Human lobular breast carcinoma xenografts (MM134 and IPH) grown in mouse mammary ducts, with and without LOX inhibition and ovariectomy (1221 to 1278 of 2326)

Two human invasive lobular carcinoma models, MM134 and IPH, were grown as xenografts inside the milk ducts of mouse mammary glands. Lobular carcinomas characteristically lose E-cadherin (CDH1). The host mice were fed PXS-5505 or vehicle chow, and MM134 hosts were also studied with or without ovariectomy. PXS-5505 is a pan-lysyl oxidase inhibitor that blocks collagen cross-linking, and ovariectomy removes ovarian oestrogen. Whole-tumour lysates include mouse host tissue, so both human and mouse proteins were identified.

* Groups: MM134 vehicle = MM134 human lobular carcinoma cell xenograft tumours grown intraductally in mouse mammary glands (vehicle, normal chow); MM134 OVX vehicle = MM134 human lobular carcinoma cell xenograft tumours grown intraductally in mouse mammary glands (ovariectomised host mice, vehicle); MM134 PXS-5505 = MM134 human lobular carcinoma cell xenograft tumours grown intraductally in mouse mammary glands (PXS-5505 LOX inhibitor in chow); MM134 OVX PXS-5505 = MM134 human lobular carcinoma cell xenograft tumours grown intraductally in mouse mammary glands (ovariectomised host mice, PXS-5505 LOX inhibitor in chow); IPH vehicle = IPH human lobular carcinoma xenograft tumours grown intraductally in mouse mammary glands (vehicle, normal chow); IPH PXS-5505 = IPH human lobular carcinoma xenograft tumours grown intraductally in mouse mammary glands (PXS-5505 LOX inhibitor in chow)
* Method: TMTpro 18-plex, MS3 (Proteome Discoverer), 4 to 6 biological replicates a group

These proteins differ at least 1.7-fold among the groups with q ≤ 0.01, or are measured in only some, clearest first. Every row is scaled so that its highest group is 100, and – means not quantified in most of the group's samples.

* RAVER1 – Ribonucleoprotein PTB-binding 1: MM134 vehicle = 100, MM134 OVX vehicle = 69, MM134 PXS-5505 = 76, MM134 OVX PXS-5505 = 63, IPH vehicle = 39, IPH PXS-5505 = 35
* Rtn4rl2 – Reticulon-4 receptor-like 2 from Mus musculus: MM134 vehicle = 83, MM134 OVX vehicle = 77, MM134 PXS-5505 = 100, MM134 OVX PXS-5505 = 92, IPH vehicle = 34, IPH PXS-5505 = 33
* JUND – Transcription factor JunD: MM134 vehicle = 73, MM134 OVX vehicle = 43, MM134 PXS-5505 = 58, MM134 OVX PXS-5505 = 45, IPH vehicle = 94, IPH PXS-5505 = 100
* GINS4 – DNA replication complex GINS protein SLD5: MM134 vehicle = 100, MM134 OVX vehicle = 31, MM134 PXS-5505 = 82, MM134 OVX PXS-5505 = 30, IPH vehicle = 71, IPH PXS-5505 = 71
* ANO1 – Anoctamin-1: MM134 vehicle = 68, MM134 OVX vehicle = 100, MM134 PXS-5505 = 46, MM134 OVX PXS-5505 = 65, IPH vehicle = 32, IPH PXS-5505 = 30
* ERCC2 – General transcription and DNA repair factor IIH helicase subunit XPD: MM134 vehicle = 100, MM134 OVX vehicle = 98, MM134 PXS-5505 = 85, MM134 OVX PXS-5505 = 92, IPH vehicle = 49, IPH PXS-5505 = 37
* GLRX – Glutaredoxin-1: MM134 vehicle = 100, MM134 OVX vehicle = 80, MM134 PXS-5505 = 80, MM134 OVX PXS-5505 = 76, IPH vehicle = 46, IPH PXS-5505 = 40
* LSR – Lipolysis-stimulated lipoprotein receptor: MM134 vehicle = 53, MM134 OVX vehicle = 39, MM134 PXS-5505 = 55, MM134 OVX PXS-5505 = 43, IPH vehicle = 100, IPH PXS-5505 = 87
* ZMAT2 – Zinc finger matrin-type protein 2: MM134 vehicle = 100, MM134 OVX vehicle = 74, MM134 PXS-5505 = 85, MM134 OVX PXS-5505 = 65, IPH vehicle = 46, IPH PXS-5505 = 33
* ZNF346 – Zinc finger protein 346: MM134 vehicle = 100, MM134 OVX vehicle = 74, MM134 PXS-5505 = 69, MM134 OVX PXS-5505 = 68, IPH vehicle = 33, IPH PXS-5505 = 30
* MTCL2 – Microtubule cross-linking factor 2: MM134 vehicle = 46, MM134 OVX vehicle = 35, MM134 PXS-5505 = 40, MM134 OVX PXS-5505 = 29, IPH vehicle = 96, IPH PXS-5505 = 100
* CAPRIN1 – Caprin-1: MM134 vehicle = 100, MM134 OVX vehicle = 70, MM134 PXS-5505 = 73, MM134 OVX PXS-5505 = 85, IPH vehicle = 34, IPH PXS-5505 = 35
* UQCC1 – Ubiquinol-cytochrome c reductase complex assembly factor 1: MM134 vehicle = 40, MM134 OVX vehicle = 50, MM134 PXS-5505 = 38, MM134 OVX PXS-5505 = 41, IPH vehicle = 100, IPH PXS-5505 = 99
* Ndufs3 – NADH dehydrogenase [ubiquinone] iron-sulfur protein 3, mitochondrial from Mus musculus: MM134 vehicle = 34, MM134 OVX vehicle = 69, MM134 PXS-5505 = 100, MM134 OVX PXS-5505 = 78, IPH vehicle = 21, IPH PXS-5505 = 22
* Hnrnph1 – Heterogeneous nuclear ribonucleoprotein H from Mus musculus: MM134 vehicle = 100, MM134 OVX vehicle = 79, MM134 PXS-5505 = 83, MM134 OVX PXS-5505 = 82, IPH vehicle = 43, IPH PXS-5505 = 44
* RTCB – RNA-splicing ligase RtcB homolog: MM134 vehicle = 71, MM134 OVX vehicle = 86, MM134 PXS-5505 = 91, MM134 OVX PXS-5505 = 100, IPH vehicle = 59, IPH PXS-5505 = 39
* NONO – Non-POU domain-containing octamer-binding protein: MM134 vehicle = 100, MM134 OVX vehicle = 86, MM134 PXS-5505 = 79, MM134 OVX PXS-5505 = 78, IPH vehicle = 45, IPH PXS-5505 = 43
* CKAP4 – Cytoskeleton-associated protein 4: MM134 vehicle = 46, MM134 OVX vehicle = 27, MM134 PXS-5505 = 30, MM134 OVX PXS-5505 = 28, IPH vehicle = 100, IPH PXS-5505 = 94
* APEX1 – DNA repair nuclease/redox regulator APEX1: MM134 vehicle = 100, MM134 OVX vehicle = 84, MM134 PXS-5505 = 89, MM134 OVX PXS-5505 = 86, IPH vehicle = 41, IPH PXS-5505 = 40
* PYCR1 – Pyrroline-5-carboxylate reductase 1, mitochondrial: MM134 vehicle = 43, MM134 OVX vehicle = 27, MM134 PXS-5505 = 38, MM134 OVX PXS-5505 = 24, IPH vehicle = 100, IPH PXS-5505 = 94
* ATE1 – Arginyl-tRNA--protein transferase 1: MM134 vehicle = 94, MM134 OVX vehicle = 98, MM134 PXS-5505 = 88, MM134 OVX PXS-5505 = 100, IPH vehicle = 47, IPH PXS-5505 = 41
* BID – BH3-interacting domain death agonist: MM134 vehicle = 63, MM134 OVX vehicle = 42, MM134 PXS-5505 = 58, MM134 OVX PXS-5505 = 39, IPH vehicle = 100, IPH PXS-5505 = 93
* PCBD2 – Pterin-4-alpha-carbinolamine dehydratase 2: MM134 vehicle = 91, MM134 OVX vehicle = 100, MM134 PXS-5505 = 85, MM134 OVX PXS-5505 = 100, IPH vehicle = 55, IPH PXS-5505 = 49
* ANXA11 – Annexin A11: MM134 vehicle = 100, MM134 OVX vehicle = 80, MM134 PXS-5505 = 94, MM134 OVX PXS-5505 = 81, IPH vehicle = 41, IPH PXS-5505 = 35
* SNRPD3 – Small nuclear ribonucleoprotein Sm D3: MM134 vehicle = 100, MM134 OVX vehicle = 67, MM134 PXS-5505 = 72, MM134 OVX PXS-5505 = 72, IPH vehicle = 43, IPH PXS-5505 = 40
* MROH1 – Maestro heat-like repeat-containing protein family member 1: MM134 vehicle = 38, MM134 OVX vehicle = 32, MM134 PXS-5505 = 37, MM134 OVX PXS-5505 = 26, IPH vehicle = 100, IPH PXS-5505 = 88
* PTPN1 – Tyrosine-protein phosphatase non-receptor type 1: MM134 vehicle = 57, MM134 OVX vehicle = 38, MM134 PXS-5505 = 44, MM134 OVX PXS-5505 = 36, IPH vehicle = 100, IPH PXS-5505 = 93
* ARIH2 – E3 ubiquitin-protein ligase ARIH2: MM134 vehicle = 96, MM134 OVX vehicle = 100, MM134 PXS-5505 = 98, MM134 OVX PXS-5505 = 88, IPH vehicle = 59, IPH PXS-5505 = 41
* RNMT – mRNA cap guanine-N(7) methyltransferase: MM134 vehicle = 67, MM134 OVX vehicle = 51, MM134 PXS-5505 = 51, MM134 OVX PXS-5505 = 52, IPH vehicle = 100, IPH PXS-5505 = 92
* RPA3 – Replication protein A 14 kDa subunit: MM134 vehicle = 79, MM134 OVX vehicle = 87, MM134 PXS-5505 = 100, MM134 OVX PXS-5505 = 86, IPH vehicle = 51, IPH PXS-5505 = 40
* RPA2 – Replication protein A 32 kDa subunit: MM134 vehicle = 100, MM134 OVX vehicle = 86, MM134 PXS-5505 = 94, MM134 OVX PXS-5505 = 93, IPH vehicle = 55, IPH PXS-5505 = 49
* TFB2M – Dimethyladenosine transferase 2, mitochondrial: MM134 vehicle = 38, MM134 OVX vehicle = 36, MM134 PXS-5505 = 45, MM134 OVX PXS-5505 = 35, IPH vehicle = 100, IPH PXS-5505 = 90
* UBE2E2 – Ubiquitin-conjugating enzyme E2 E2: MM134 vehicle = 100, MM134 OVX vehicle = 90, MM134 PXS-5505 = 68, MM134 OVX PXS-5505 = 93, IPH vehicle = 39, IPH PXS-5505 = 39
* KDM2A – Lysine-specific demethylase 2A: MM134 vehicle = 100, MM134 OVX vehicle = 93, MM134 PXS-5505 = 98, MM134 OVX PXS-5505 = 73, IPH vehicle = 38, IPH PXS-5505 = 34
* CGN – Cingulin: MM134 vehicle = 82, MM134 OVX vehicle = 92, MM134 PXS-5505 = 80, MM134 OVX PXS-5505 = 100, IPH vehicle = 51, IPH PXS-5505 = 50
* SELENOH – Selenoprotein H: MM134 vehicle = 100, MM134 OVX vehicle = 86, MM134 PXS-5505 = 75, MM134 OVX PXS-5505 = 80, IPH vehicle = 50, IPH PXS-5505 = 43
* GALE – UDP-glucose 4-epimerase: MM134 vehicle = 35, MM134 OVX vehicle = 35, MM134 PXS-5505 = 37, MM134 OVX PXS-5505 = 38, IPH vehicle = 100, IPH PXS-5505 = 91
* BLVRB – Flavin reductase (NADPH): MM134 vehicle = 86, MM134 OVX vehicle = 100, MM134 PXS-5505 = 80, MM134 OVX PXS-5505 = 95, IPH vehicle = 57, IPH PXS-5505 = 46
* SEC11A – Signal peptidase complex catalytic subunit SEC11A: MM134 vehicle = 43, MM134 OVX vehicle = 44, MM134 PXS-5505 = 37, MM134 OVX PXS-5505 = 44, IPH vehicle = 100, IPH PXS-5505 = 87
* PLA2G15 – Lysosomal phospholipase A and acyltransferase: MM134 vehicle = 55, MM134 OVX vehicle = 44, MM134 PXS-5505 = 53, MM134 OVX PXS-5505 = 53, IPH vehicle = 100, IPH PXS-5505 = 100
* LONP1 – Lon protease homolog, mitochondrial: MM134 vehicle = 37, MM134 OVX vehicle = 37, MM134 PXS-5505 = 34, MM134 OVX PXS-5505 = 39, IPH vehicle = 100, IPH PXS-5505 = 94
* NDFIP1 – NEDD4 family-interacting protein 1: MM134 vehicle = 48, MM134 OVX vehicle = 43, MM134 PXS-5505 = 40, MM134 OVX PXS-5505 = 45, IPH vehicle = 97, IPH PXS-5505 = 100
* DCTN3 – Dynactin subunit 3: MM134 vehicle = 100, MM134 OVX vehicle = 82, MM134 PXS-5505 = 89, MM134 OVX PXS-5505 = 79, IPH vehicle = 53, IPH PXS-5505 = 47
* MKI67 – Proliferation marker protein Ki-67: MM134 vehicle = 100, MM134 OVX vehicle = 35, MM134 PXS-5505 = 80, MM134 OVX PXS-5505 = 38, IPH vehicle = 75, IPH PXS-5505 = 74
* CD81 – CD81 antigen: MM134 vehicle = 100, MM134 OVX vehicle = 71, MM134 PXS-5505 = 62, MM134 OVX PXS-5505 = 85, IPH vehicle = 33, IPH PXS-5505 = 24
* GET4 – Golgi to ER traffic protein 4 homolog: MM134 vehicle = 49, MM134 OVX vehicle = 50, MM134 PXS-5505 = 51, MM134 OVX PXS-5505 = 54, IPH vehicle = 90, IPH PXS-5505 = 100
* Maco1 – Macoilin from Mus musculus: MM134 vehicle = 47, MM134 OVX vehicle = 48, MM134 PXS-5505 = 49, MM134 OVX PXS-5505 = 50, IPH vehicle = 100, IPH PXS-5505 = 95
* GPR108 – Protein GPR108: MM134 vehicle = 40, MM134 OVX vehicle = 39, MM134 PXS-5505 = 37, MM134 OVX PXS-5505 = 33, IPH vehicle = 100, IPH PXS-5505 = 68
* Inmt – Indolethylamine N-methyltransferase from Mus musculus: MM134 vehicle = 29, MM134 OVX vehicle = 100, MM134 PXS-5505 = 73, MM134 OVX PXS-5505 = 90, IPH vehicle = 17, IPH PXS-5505 = 28
* Arhgap45 – Rho GTPase-activating protein 45 from Mus musculus: MM134 vehicle = 46, MM134 OVX vehicle = 43, MM134 PXS-5505 = 49, MM134 OVX PXS-5505 = 50, IPH vehicle = 91, IPH PXS-5505 = 100
* RPLP1 – Large ribosomal subunit protein P1: MM134 vehicle = 100, MM134 OVX vehicle = 74, MM134 PXS-5505 = 89, MM134 OVX PXS-5505 = 77, IPH vehicle = 36, IPH PXS-5505 = 38
* RAB27A – Ras-related protein Rab-27A: MM134 vehicle = 50, MM134 OVX vehicle = 51, MM134 PXS-5505 = 40, MM134 OVX PXS-5505 = 47, IPH vehicle = 100, IPH PXS-5505 = 91
* SEPTIN8 – Septin-8: MM134 vehicle = 100, MM134 OVX vehicle = 95, MM134 PXS-5505 = 81, MM134 OVX PXS-5505 = 99, IPH vehicle = 49, IPH PXS-5505 = 44
* SSRP1 – FACT complex subunit SSRP1: MM134 vehicle = 100, MM134 OVX vehicle = 77, MM134 PXS-5505 = 89, MM134 OVX PXS-5505 = 73, IPH vehicle = 40, IPH PXS-5505 = 36
* Ndufs5 – NADH dehydrogenase [ubiquinone] iron-sulfur protein 5 from Mus musculus: MM134 vehicle = 25, MM134 OVX vehicle = 74, MM134 PXS-5505 = 100, MM134 OVX PXS-5505 = 76, IPH vehicle = 25, IPH PXS-5505 = 22
* COG6 – Conserved oligomeric Golgi complex subunit 6: MM134 vehicle = 31, MM134 OVX vehicle = 34, MM134 PXS-5505 = 35, MM134 OVX PXS-5505 = 24, IPH vehicle = 100, IPH PXS-5505 = 80
* MAGED2 – Melanoma-associated antigen D2: MM134 vehicle = 100, MM134 OVX vehicle = 79, MM134 PXS-5505 = 82, MM134 OVX PXS-5505 = 73, IPH vehicle = 46, IPH PXS-5505 = 42
* ALYREF – THO complex subunit 4: MM134 vehicle = 100, MM134 OVX vehicle = 78, MM134 PXS-5505 = 80, MM134 OVX PXS-5505 = 79, IPH vehicle = 48, IPH PXS-5505 = 46